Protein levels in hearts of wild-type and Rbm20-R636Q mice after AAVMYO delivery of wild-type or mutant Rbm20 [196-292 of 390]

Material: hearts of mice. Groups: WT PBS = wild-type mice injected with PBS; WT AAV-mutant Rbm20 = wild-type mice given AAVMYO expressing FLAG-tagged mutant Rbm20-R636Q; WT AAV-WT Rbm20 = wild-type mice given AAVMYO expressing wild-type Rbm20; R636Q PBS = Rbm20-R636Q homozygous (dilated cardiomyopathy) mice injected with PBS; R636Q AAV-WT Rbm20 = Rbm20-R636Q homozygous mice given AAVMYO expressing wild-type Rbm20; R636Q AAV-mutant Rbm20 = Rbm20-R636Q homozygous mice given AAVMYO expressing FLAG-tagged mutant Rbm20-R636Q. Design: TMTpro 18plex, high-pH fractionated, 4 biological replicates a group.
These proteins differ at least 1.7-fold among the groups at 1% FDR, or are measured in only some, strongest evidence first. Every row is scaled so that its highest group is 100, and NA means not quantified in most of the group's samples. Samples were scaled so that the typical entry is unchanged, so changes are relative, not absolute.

Psmd12 (26S proteasome non-ATPase regulatory subunit 12): WT PBS = 100, WT AAV-mutant Rbm20 = 57, WT AAV-WT Rbm20 = 89, R636Q PBS = 100, R636Q AAV-WT Rbm20 = 62, R636Q AAV-mutant Rbm20 = 94; Trdn (Triadin): WT PBS = 100, WT AAV-mutant Rbm20 = 76, WT AAV-WT Rbm20 = 59, R636Q PBS = 59, R636Q AAV-WT Rbm20 = 70, R636Q AAV-mutant Rbm20 = 55; Sec23b (Protein transport protein Sec23B): WT PBS = 45, WT AAV-mutant Rbm20 = 48, WT AAV-WT Rbm20 = 63, R636Q PBS = 78, R636Q AAV-WT Rbm20 = 100, R636Q AAV-mutant Rbm20 = 55; Cbr2 (Carbonyl reductase [NADPH] 2): WT PBS = 46, WT AAV-mutant Rbm20 = 70, WT AAV-WT Rbm20 = 100, R636Q PBS = 44, R636Q AAV-WT Rbm20 = 47, R636Q AAV-mutant Rbm20 = 38; Mt-Cyb (Cytochrome b): WT PBS = 100, WT AAV-mutant Rbm20 = 56, WT AAV-WT Rbm20 = 49, R636Q PBS = 69, R636Q AAV-WT Rbm20 = 70, R636Q AAV-mutant Rbm20 = 68; Gspt1 (Eukaryotic peptide chain release factor GTP-binding subunit ERF3A): WT PBS = 93, WT AAV-mutant Rbm20 = 50, WT AAV-WT Rbm20 = 76, R636Q PBS = 100, R636Q AAV-WT Rbm20 = 53, R636Q AAV-mutant Rbm20 = 90; Gpd1l (Glycerol-3-phosphate dehydrogenase 1-like protein): WT PBS = 100, WT AAV-mutant Rbm20 = 66, WT AAV-WT Rbm20 = 77, R636Q PBS = 73, R636Q AAV-WT Rbm20 = 58, R636Q AAV-mutant Rbm20 = 60; Usp5 (Ubiquitin carboxyl-terminal hydrolase 5): WT PBS = 85, WT AAV-mutant Rbm20 = 50, WT AAV-WT Rbm20 = 66, R636Q PBS = 100, R636Q AAV-WT Rbm20 = 43, R636Q AAV-mutant Rbm20 = 80; Usp47 (Ubiquitin carboxyl-terminal hydrolase 47): WT PBS = 75, WT AAV-mutant Rbm20 = 53, WT AAV-WT Rbm20 = 69, R636Q PBS = 98, R636Q AAV-WT Rbm20 = 62, R636Q AAV-mutant Rbm20 = 100; Pacsin2 (Protein kinase C and casein kinase substrate in neurons protein 2): WT PBS = 75, WT AAV-mutant Rbm20 = 56, WT AAV-WT Rbm20 = 61, R636Q PBS = 100, R636Q AAV-WT Rbm20 = 66, R636Q AAV-mutant Rbm20 = 93; Ero1a (ERO1-like protein alpha): WT PBS = 54, WT AAV-mutant Rbm20 = 97, WT AAV-WT Rbm20 = 93, R636Q PBS = 82, R636Q AAV-WT Rbm20 = 88, R636Q AAV-mutant Rbm20 = 100; Stom (Stomatin): WT PBS = 100, WT AAV-mutant Rbm20 = 76, WT AAV-WT Rbm20 = 69, R636Q PBS = 59, R636Q AAV-WT Rbm20 = 72, R636Q AAV-mutant Rbm20 = 50.
Plin5 (Perilipin-5): WT PBS = 100, WT AAV-mutant Rbm20 = 93, WT AAV-WT Rbm20 = 59, R636Q PBS = 59, R636Q AAV-WT Rbm20 = 75, R636Q AAV-mutant Rbm20 = 56; S100a4 (Protein S100-A4): WT PBS = 52, WT AAV-mutant Rbm20 = 57, WT AAV-WT Rbm20 = 100, R636Q PBS = 49, R636Q AAV-WT Rbm20 = 50, R636Q AAV-mutant Rbm20 = 48; Rpl3 (Large ribosomal subunit protein uL3): WT PBS = 54, WT AAV-mutant Rbm20 = 74, WT AAV-WT Rbm20 = 100, R636Q PBS = 72, R636Q AAV-WT Rbm20 = 68, R636Q AAV-mutant Rbm20 = 77; Anxa3 (Annexin A3): WT PBS = 64, WT AAV-mutant Rbm20 = 62, WT AAV-WT Rbm20 = 100, R636Q PBS = 54, R636Q AAV-WT Rbm20 = 51, R636Q AAV-mutant Rbm20 = 53; Ide (Insulin-degrading enzyme): WT PBS = 100, WT AAV-mutant Rbm20 = 83, WT AAV-WT Rbm20 = 72, R636Q PBS = 66, R636Q AAV-WT Rbm20 = 55, R636Q AAV-mutant Rbm20 = 61; Ndufb2 (NADH dehydrogenase [ubiquinone] 1 beta subcomplex subunit 2, mitochondrial): WT PBS = 85, WT AAV-mutant Rbm20 = 100, WT AAV-WT Rbm20 = 69, R636Q PBS = 55, R636Q AAV-WT Rbm20 = 80, R636Q AAV-mutant Rbm20 = 67; Adprhl1 (Inactive ADP-ribosyltransferase ARH2): WT PBS = 86, WT AAV-mutant Rbm20 = 52, WT AAV-WT Rbm20 = 56, R636Q PBS = 100, R636Q AAV-WT Rbm20 = 47, R636Q AAV-mutant Rbm20 = 88; Map1b (Microtubule-associated protein 1B): WT PBS = 54, WT AAV-mutant Rbm20 = 65, WT AAV-WT Rbm20 = 100, R636Q PBS = 70, R636Q AAV-WT Rbm20 = 64, R636Q AAV-mutant Rbm20 = 72; Myl3 (Myosin light chain 3): WT PBS = 75, WT AAV-mutant Rbm20 = 100, WT AAV-WT Rbm20 = 54, R636Q PBS = 58, R636Q AAV-WT Rbm20 = 80, R636Q AAV-mutant Rbm20 = 58; Akr1b1 (Aldo-keto reductase family 1 member B1): WT PBS = 100, WT AAV-mutant Rbm20 = 56, WT AAV-WT Rbm20 = 72, R636Q PBS = 71, R636Q AAV-WT Rbm20 = 46, R636Q AAV-mutant Rbm20 = 50; Atp5pf (ATP synthase peripheral stalk subunit F6, mitochondrial): WT PBS = 72, WT AAV-mutant Rbm20 = 100, WT AAV-WT Rbm20 = 68, R636Q PBS = 56, R636Q AAV-WT Rbm20 = 81, R636Q AAV-mutant Rbm20 = 60; Cdh13 (Cadherin-13): WT PBS = 65, WT AAV-mutant Rbm20 = 71, WT AAV-WT Rbm20 = 56, R636Q PBS = 69, R636Q AAV-WT Rbm20 = 100, R636Q AAV-mutant Rbm20 = 88.
Mpi (Mannose-6-phosphate isomerase): WT PBS = 100, WT AAV-mutant Rbm20 = 69, WT AAV-WT Rbm20 = 78, R636Q PBS = 62, R636Q AAV-WT Rbm20 = 53, R636Q AAV-mutant Rbm20 = 57; Apoc1 (Apolipoprotein C-I): WT PBS = 59, WT AAV-mutant Rbm20 = 74, WT AAV-WT Rbm20 = 43, R636Q PBS = 52, R636Q AAV-WT Rbm20 = 100, R636Q AAV-mutant Rbm20 = 67; Selenbp1 (Methanethiol oxidase): WT PBS = 100, WT AAV-mutant Rbm20 = 72, WT AAV-WT Rbm20 = 86, R636Q PBS = 65, R636Q AAV-WT Rbm20 = 56, R636Q AAV-mutant Rbm20 = 55; Dusp3 (Dual specificity protein phosphatase 3): WT PBS = 86, WT AAV-mutant Rbm20 = 54, WT AAV-WT Rbm20 = 97, R636Q PBS = 100, R636Q AAV-WT Rbm20 = 51, R636Q AAV-mutant Rbm20 = 76; Accs (1-aminocyclopropane-1-carboxylate synthase-like protein 1): WT PBS = 66, WT AAV-mutant Rbm20 = 51, WT AAV-WT Rbm20 = 54, R636Q PBS = 100, R636Q AAV-WT Rbm20 = 64, R636Q AAV-mutant Rbm20 = 100; Col14a1 (Collagen alpha-1(XIV) chain): WT PBS = 40, WT AAV-mutant Rbm20 = 62, WT AAV-WT Rbm20 = 100, R636Q PBS = 73, R636Q AAV-WT Rbm20 = 71, R636Q AAV-mutant Rbm20 = 70; Sulf2 (Extracellular sulfatase Sulf-2): WT PBS = 48, WT AAV-mutant Rbm20 = 100, WT AAV-WT Rbm20 = 75, R636Q PBS = 63, R636Q AAV-WT Rbm20 = 78, R636Q AAV-mutant Rbm20 = 69; Pfn2 (Profilin-2): WT PBS = 84, WT AAV-mutant Rbm20 = 57, WT AAV-WT Rbm20 = 100, R636Q PBS = 75, R636Q AAV-WT Rbm20 = 54, R636Q AAV-mutant Rbm20 = 53; Ckb (Creatine kinase B-type): WT PBS = 66, WT AAV-mutant Rbm20 = 64, WT AAV-WT Rbm20 = 100, R636Q PBS = 59, R636Q AAV-WT Rbm20 = 50, R636Q AAV-mutant Rbm20 = 53; Cab39l (Calcium-binding protein 39-like): WT PBS = 100, WT AAV-mutant Rbm20 = 47, WT AAV-WT Rbm20 = 49, R636Q PBS = 99, R636Q AAV-WT Rbm20 = 50, R636Q AAV-mutant Rbm20 = 86; Pdlim4 (PDZ and LIM domain protein 4): WT PBS = 53, WT AAV-mutant Rbm20 = 96, WT AAV-WT Rbm20 = 100, R636Q PBS = 71, R636Q AAV-WT Rbm20 = 97, R636Q AAV-mutant Rbm20 = 80; Adk (Adenosine kinase): WT PBS = 100, WT AAV-mutant Rbm20 = 56, WT AAV-WT Rbm20 = 81, R636Q PBS = 75, R636Q AAV-WT Rbm20 = 45, R636Q AAV-mutant Rbm20 = 51.
Slc25a42 (Mitochondrial coenzyme A transporter SLC25A42): WT PBS = 100, WT AAV-mutant Rbm20 = 76, WT AAV-WT Rbm20 = 66, R636Q PBS = 58, R636Q AAV-WT Rbm20 = 68, R636Q AAV-mutant Rbm20 = 59; Pdk2 ([Pyruvate dehydrogenase (acetyl-transferring)] kinase isozyme 2, mitochondrial): WT PBS = 100, WT AAV-mutant Rbm20 = 57, WT AAV-WT Rbm20 = 68, R636Q PBS = 75, R636Q AAV-WT Rbm20 = 62, R636Q AAV-mutant Rbm20 = 72; Abcc9 (ATP-binding cassette sub-family C member 9): WT PBS = 100, WT AAV-mutant Rbm20 = 64, WT AAV-WT Rbm20 = 45, R636Q PBS = 57, R636Q AAV-WT Rbm20 = 73, R636Q AAV-mutant Rbm20 = 61; Gsk3b (Glycogen synthase kinase-3 beta): WT PBS = 100, WT AAV-mutant Rbm20 = 62, WT AAV-WT Rbm20 = 79, R636Q PBS = 77, R636Q AAV-WT Rbm20 = 57, R636Q AAV-mutant Rbm20 = 81; Aspn (Asporin): WT PBS = 55, WT AAV-mutant Rbm20 = 63, WT AAV-WT Rbm20 = 100, R636Q PBS = 72, R636Q AAV-WT Rbm20 = 76, R636Q AAV-mutant Rbm20 = 76; Pebp1 (Phosphatidylethanolamine-binding protein 1): WT PBS = 100, WT AAV-mutant Rbm20 = 62, WT AAV-WT Rbm20 = 79, R636Q PBS = 81, R636Q AAV-WT Rbm20 = 50, R636Q AAV-mutant Rbm20 = 59; Mrc2 (C-type mannose receptor 2): WT PBS = 54, WT AAV-mutant Rbm20 = 62, WT AAV-WT Rbm20 = 100, R636Q PBS = 76, R636Q AAV-WT Rbm20 = 63, R636Q AAV-mutant Rbm20 = 86; Gyg1 (Glycogenin-1): WT PBS = 100, WT AAV-mutant Rbm20 = 52, WT AAV-WT Rbm20 = 78, R636Q PBS = 92, R636Q AAV-WT Rbm20 = 52, R636Q AAV-mutant Rbm20 = 86; Prdx1 (Peroxiredoxin-1): WT PBS = 100, WT AAV-mutant Rbm20 = 58, WT AAV-WT Rbm20 = 94, R636Q PBS = 82, R636Q AAV-WT Rbm20 = 52, R636Q AAV-mutant Rbm20 = 61; Ak1 (Adenylate kinase isoenzyme 1): WT PBS = 100, WT AAV-mutant Rbm20 = 47, WT AAV-WT Rbm20 = 68, R636Q PBS = 81, R636Q AAV-WT Rbm20 = 44, R636Q AAV-mutant Rbm20 = 53; Dtymk (Thymidylate kinase): WT PBS = 100, WT AAV-mutant Rbm20 = 52, WT AAV-WT Rbm20 = 60, R636Q PBS = 92, R636Q AAV-WT Rbm20 = 67, R636Q AAV-mutant Rbm20 = 85; Acy3 (N-acyl-aromatic-L-amino acid amidohydrolase (carboxylate-forming)): WT PBS = 99, WT AAV-mutant Rbm20 = 80, WT AAV-WT Rbm20 = 100, R636Q PBS = 65, R636Q AAV-WT Rbm20 = 63, R636Q AAV-mutant Rbm20 = 55.
Usp4 (Ubiquitin carboxyl-terminal hydrolase 4): WT PBS = 96, WT AAV-mutant Rbm20 = 53, WT AAV-WT Rbm20 = 69, R636Q PBS = 100, R636Q AAV-WT Rbm20 = 60, R636Q AAV-mutant Rbm20 = 95; Calu (Calumenin): WT PBS = 53, WT AAV-mutant Rbm20 = 76, WT AAV-WT Rbm20 = 100, R636Q PBS = 91, R636Q AAV-WT Rbm20 = 96, R636Q AAV-mutant Rbm20 = 83; Txlnb (Beta-taxilin): WT PBS = 100, WT AAV-mutant Rbm20 = 68, WT AAV-WT Rbm20 = 96, R636Q PBS = 85, R636Q AAV-WT Rbm20 = 57, R636Q AAV-mutant Rbm20 = 69; Pea15 (Astrocytic phosphoprotein PEA-15): WT PBS = 75, WT AAV-mutant Rbm20 = 57, WT AAV-WT Rbm20 = 100, R636Q PBS = 58, R636Q AAV-WT Rbm20 = 50, R636Q AAV-mutant Rbm20 = 55; Maoa (Amine oxidase [flavin-containing] A): WT PBS = 57, WT AAV-mutant Rbm20 = 56, WT AAV-WT Rbm20 = 100, R636Q PBS = 61, R636Q AAV-WT Rbm20 = 66, R636Q AAV-mutant Rbm20 = 62; Hook1 (Protein Hook homolog 1): WT PBS = 100, WT AAV-mutant Rbm20 = 76, WT AAV-WT Rbm20 = 68, R636Q PBS = 63, R636Q AAV-WT Rbm20 = 65, R636Q AAV-mutant Rbm20 = 55; Them4 (Acyl-coenzyme A thioesterase THEM4): WT PBS = 100, WT AAV-mutant Rbm20 = 45, WT AAV-WT Rbm20 = 65, R636Q PBS = 70, R636Q AAV-WT Rbm20 = 60, R636Q AAV-mutant Rbm20 = 68; Ppcs (Phosphopantothenate--cysteine ligase): WT PBS = 100, WT AAV-mutant Rbm20 = 56, WT AAV-WT Rbm20 = 62, R636Q PBS = 93, R636Q AAV-WT Rbm20 = 55, R636Q AAV-mutant Rbm20 = 82; Mfge8 (Lactadherin): WT PBS = 55, WT AAV-mutant Rbm20 = 77, WT AAV-WT Rbm20 = 100, R636Q PBS = 92, R636Q AAV-WT Rbm20 = 83, R636Q AAV-mutant Rbm20 = 96; Ftl1 (Ferritin light chain 1): WT PBS = 79, WT AAV-mutant Rbm20 = 59, WT AAV-WT Rbm20 = 100, R636Q PBS = 67, R636Q AAV-WT Rbm20 = 56, R636Q AAV-mutant Rbm20 = 53; Apoa2 (Apolipoprotein A-II): WT PBS = 68, WT AAV-mutant Rbm20 = 77, WT AAV-WT Rbm20 = 47, R636Q PBS = 54, R636Q AAV-WT Rbm20 = 100, R636Q AAV-mutant Rbm20 = 68; Rragc (Ras-related GTP-binding protein C): WT PBS = 100, WT AAV-mutant Rbm20 = 54, WT AAV-WT Rbm20 = 78, R636Q PBS = 65, R636Q AAV-WT Rbm20 = 56, R636Q AAV-mutant Rbm20 = 66.
Nme2 (Nucleoside diphosphate kinase B): WT PBS = 100, WT AAV-mutant Rbm20 = 64, WT AAV-WT Rbm20 = 89, R636Q PBS = 81, R636Q AAV-WT Rbm20 = 51, R636Q AAV-mutant Rbm20 = 57; Clu (Clusterin): WT PBS = 44, WT AAV-mutant Rbm20 = 65, WT AAV-WT Rbm20 = 100, R636Q PBS = 68, R636Q AAV-WT Rbm20 = 70, R636Q AAV-mutant Rbm20 = 69; Igfbp7 (Insulin-like growth factor-binding protein 7): WT PBS = 51, WT AAV-mutant Rbm20 = 67, WT AAV-WT Rbm20 = 100, R636Q PBS = 65, R636Q AAV-WT Rbm20 = 56, R636Q AAV-mutant Rbm20 = 66; Cast (Calpastatin): WT PBS = 90, WT AAV-mutant Rbm20 = 61, WT AAV-WT Rbm20 = 100, R636Q PBS = 81, R636Q AAV-WT Rbm20 = 53, R636Q AAV-mutant Rbm20 = 62; L2hgdh (L-2-hydroxyglutarate dehydrogenase, mitochondrial): WT PBS = 100, WT AAV-mutant Rbm20 = 75, WT AAV-WT Rbm20 = 60, R636Q PBS = 60, R636Q AAV-WT Rbm20 = 71, R636Q AAV-mutant Rbm20 = 57; Ctsz (Cathepsin Z): WT PBS = 55, WT AAV-mutant Rbm20 = 73, WT AAV-WT Rbm20 = 100, R636Q PBS = 73, R636Q AAV-WT Rbm20 = 70, R636Q AAV-mutant Rbm20 = 70; Pabpc1 (Polyadenylate-binding protein 1): WT PBS = 60, WT AAV-mutant Rbm20 = 59, WT AAV-WT Rbm20 = 100, R636Q PBS = 72, R636Q AAV-WT Rbm20 = 56, R636Q AAV-mutant Rbm20 = 68; Skic3 (Superkiller complex protein 3): WT PBS = 65, WT AAV-mutant Rbm20 = 49, WT AAV-WT Rbm20 = 49, R636Q PBS = 65, R636Q AAV-WT Rbm20 = 64, R636Q AAV-mutant Rbm20 = 100; Tcp1 (T-complex protein 1 subunit alpha): WT PBS = 88, WT AAV-mutant Rbm20 = 55, WT AAV-WT Rbm20 = 77, R636Q PBS = 100, R636Q AAV-WT Rbm20 = 77, R636Q AAV-mutant Rbm20 = 91; Pak2 (Serine/threonine-protein kinase PAK 2): WT PBS = 89, WT AAV-mutant Rbm20 = 53, WT AAV-WT Rbm20 = 71, R636Q PBS = 100, R636Q AAV-WT Rbm20 = 65, R636Q AAV-mutant Rbm20 = 84; Lgmn (Legumain): WT PBS = 61, WT AAV-mutant Rbm20 = 58, WT AAV-WT Rbm20 = 100, R636Q PBS = 74, R636Q AAV-WT Rbm20 = 56, R636Q AAV-mutant Rbm20 = 59; P4hb (Protein disulfide-isomerase): WT PBS = 51, WT AAV-mutant Rbm20 = 95, WT AAV-WT Rbm20 = 100, R636Q PBS = 91, R636Q AAV-WT Rbm20 = 94, R636Q AAV-mutant Rbm20 = 92.
Tpt1 (Translationally-controlled tumor protein): WT PBS = 88, WT AAV-mutant Rbm20 = 61, WT AAV-WT Rbm20 = 100, R636Q PBS = 80, R636Q AAV-WT Rbm20 = 49, R636Q AAV-mutant Rbm20 = 55; Mapkapk2 (MAP kinase-activated protein kinase 2): WT PBS = 85, WT AAV-mutant Rbm20 = 53, WT AAV-WT Rbm20 = 64, R636Q PBS = 100, R636Q AAV-WT Rbm20 = 57, R636Q AAV-mutant Rbm20 = 85; Nqo1 (NAD(P)H dehydrogenase [quinone] 1): WT PBS = 84, WT AAV-mutant Rbm20 = 64, WT AAV-WT Rbm20 = 100, R636Q PBS = 82, R636Q AAV-WT Rbm20 = 58, R636Q AAV-mutant Rbm20 = 54; Gpi (Glucose-6-phosphate isomerase): WT PBS = 95, WT AAV-mutant Rbm20 = 62, WT AAV-WT Rbm20 = 100, R636Q PBS = 79, R636Q AAV-WT Rbm20 = 51, R636Q AAV-mutant Rbm20 = 53; Scrn2 (Secernin-2): WT PBS = 100, WT AAV-mutant Rbm20 = 58, WT AAV-WT Rbm20 = 94, R636Q PBS = 73, R636Q AAV-WT Rbm20 = 49, R636Q AAV-mutant Rbm20 = 48; Acaa2 (3-ketoacyl-CoA thiolase, mitochondrial): WT PBS = 100, WT AAV-mutant Rbm20 = 90, WT AAV-WT Rbm20 = 63, R636Q PBS = 63, R636Q AAV-WT Rbm20 = 68, R636Q AAV-mutant Rbm20 = 54; Acyp1 (Acylphosphatase-1): WT PBS = 100, WT AAV-mutant Rbm20 = 59, WT AAV-WT Rbm20 = 100, R636Q PBS = 76, R636Q AAV-WT Rbm20 = 54, R636Q AAV-mutant Rbm20 = 53; Aldoa (Fructose-bisphosphate aldolase A): WT PBS = 100, WT AAV-mutant Rbm20 = 67, WT AAV-WT Rbm20 = 89, R636Q PBS = 79, R636Q AAV-WT Rbm20 = 50, R636Q AAV-mutant Rbm20 = 53; Dtd1 (D-aminoacyl-tRNA deacylase 1): WT PBS = 88, WT AAV-mutant Rbm20 = 55, WT AAV-WT Rbm20 = 56, R636Q PBS = 100, R636Q AAV-WT Rbm20 = 62, R636Q AAV-mutant Rbm20 = 84; Arl3 (ADP-ribosylation factor-like protein 3): WT PBS = 68, WT AAV-mutant Rbm20 = 52, WT AAV-WT Rbm20 = 56, R636Q PBS = 76, R636Q AAV-WT Rbm20 = 52, R636Q AAV-mutant Rbm20 = 100; Bpnt1 (3'(2'),5'-bisphosphate nucleotidase 1): WT PBS = 80, WT AAV-mutant Rbm20 = 51, WT AAV-WT Rbm20 = 69, R636Q PBS = 100, R636Q AAV-WT Rbm20 = 64, R636Q AAV-mutant Rbm20 = 90; Gstm5 (Glutathione S-transferase Mu 5): WT PBS = 95, WT AAV-mutant Rbm20 = 62, WT AAV-WT Rbm20 = 100, R636Q PBS = 71, R636Q AAV-WT Rbm20 = 55, R636Q AAV-mutant Rbm20 = 55.
Ogn (Mimecan): WT PBS = 56, WT AAV-mutant Rbm20 = 80, WT AAV-WT Rbm20 = 100, R636Q PBS = 76, R636Q AAV-WT Rbm20 = 83, R636Q AAV-mutant Rbm20 = 88; Eef2 (Elongation factor 2): WT PBS = 99, WT AAV-mutant Rbm20 = 59, WT AAV-WT Rbm20 = 99, R636Q PBS = 100, R636Q AAV-WT Rbm20 = 50, R636Q AAV-mutant Rbm20 = 77; Cyb5r3 (NADH-cytochrome b5 reductase 3): WT PBS = 57, WT AAV-mutant Rbm20 = 85, WT AAV-WT Rbm20 = 100, R636Q PBS = 82, R636Q AAV-WT Rbm20 = 86, R636Q AAV-mutant Rbm20 = 89; Fbln5 (Fibulin-5): WT PBS = 50, WT AAV-mutant Rbm20 = 53, WT AAV-WT Rbm20 = 100, R636Q PBS = 63, R636Q AAV-WT Rbm20 = 64, R636Q AAV-mutant Rbm20 = 67; Ciapin1 (Anamorsin): WT PBS = 100, WT AAV-mutant Rbm20 = 54, WT AAV-WT Rbm20 = 75, R636Q PBS = 98, R636Q AAV-WT Rbm20 = 48, R636Q AAV-mutant Rbm20 = 78; Ptgr2 (Prostaglandin reductase 2): WT PBS = 100, WT AAV-mutant Rbm20 = 62, WT AAV-WT Rbm20 = 85, R636Q PBS = 75, R636Q AAV-WT Rbm20 = 57, R636Q AAV-mutant Rbm20 = 56; Ctps1 (CTP synthase 1): WT PBS = 61, WT AAV-mutant Rbm20 = 53, WT AAV-WT Rbm20 = 87, R636Q PBS = 100, R636Q AAV-WT Rbm20 = 56, R636Q AAV-mutant Rbm20 = 82; Myl2 (Myosin regulatory light chain 2, ventricular/cardiac muscle isoform): WT PBS = 73, WT AAV-mutant Rbm20 = 100, WT AAV-WT Rbm20 = 56, R636Q PBS = 64, R636Q AAV-WT Rbm20 = 85, R636Q AAV-mutant Rbm20 = 65; Abhd11 (sn-1-specific diacylglycerol lipase ABHD11): WT PBS = 100, WT AAV-mutant Rbm20 = 56, WT AAV-WT Rbm20 = 66, R636Q PBS = 73, R636Q AAV-WT Rbm20 = 65, R636Q AAV-mutant Rbm20 = 71; Ears2 (Nondiscriminating glutamyl-tRNA synthetase EARS2, mitochondrial): WT PBS = 100, WT AAV-mutant Rbm20 = 55, WT AAV-WT Rbm20 = 58, R636Q PBS = 71, R636Q AAV-WT Rbm20 = 57, R636Q AAV-mutant Rbm20 = 67; Uba1 (Ubiquitin-like modifier-activating enzyme 1): WT PBS = 77, WT AAV-mutant Rbm20 = 51, WT AAV-WT Rbm20 = 71, R636Q PBS = 100, R636Q AAV-WT Rbm20 = 52, R636Q AAV-mutant Rbm20 = 81; Tubb2a (Tubulin beta-2A chain): WT PBS = 54, WT AAV-mutant Rbm20 = 69, WT AAV-WT Rbm20 = 100, R636Q PBS = 84, R636Q AAV-WT Rbm20 = 71, R636Q AAV-mutant Rbm20 = 81.
Asrgl1 (Isoaspartyl peptidase/L-asparaginase): WT PBS = 100, WT AAV-mutant Rbm20 = 55, WT AAV-WT Rbm20 = 95, R636Q PBS = 84, R636Q AAV-WT Rbm20 = 50, R636Q AAV-mutant Rbm20 = 62.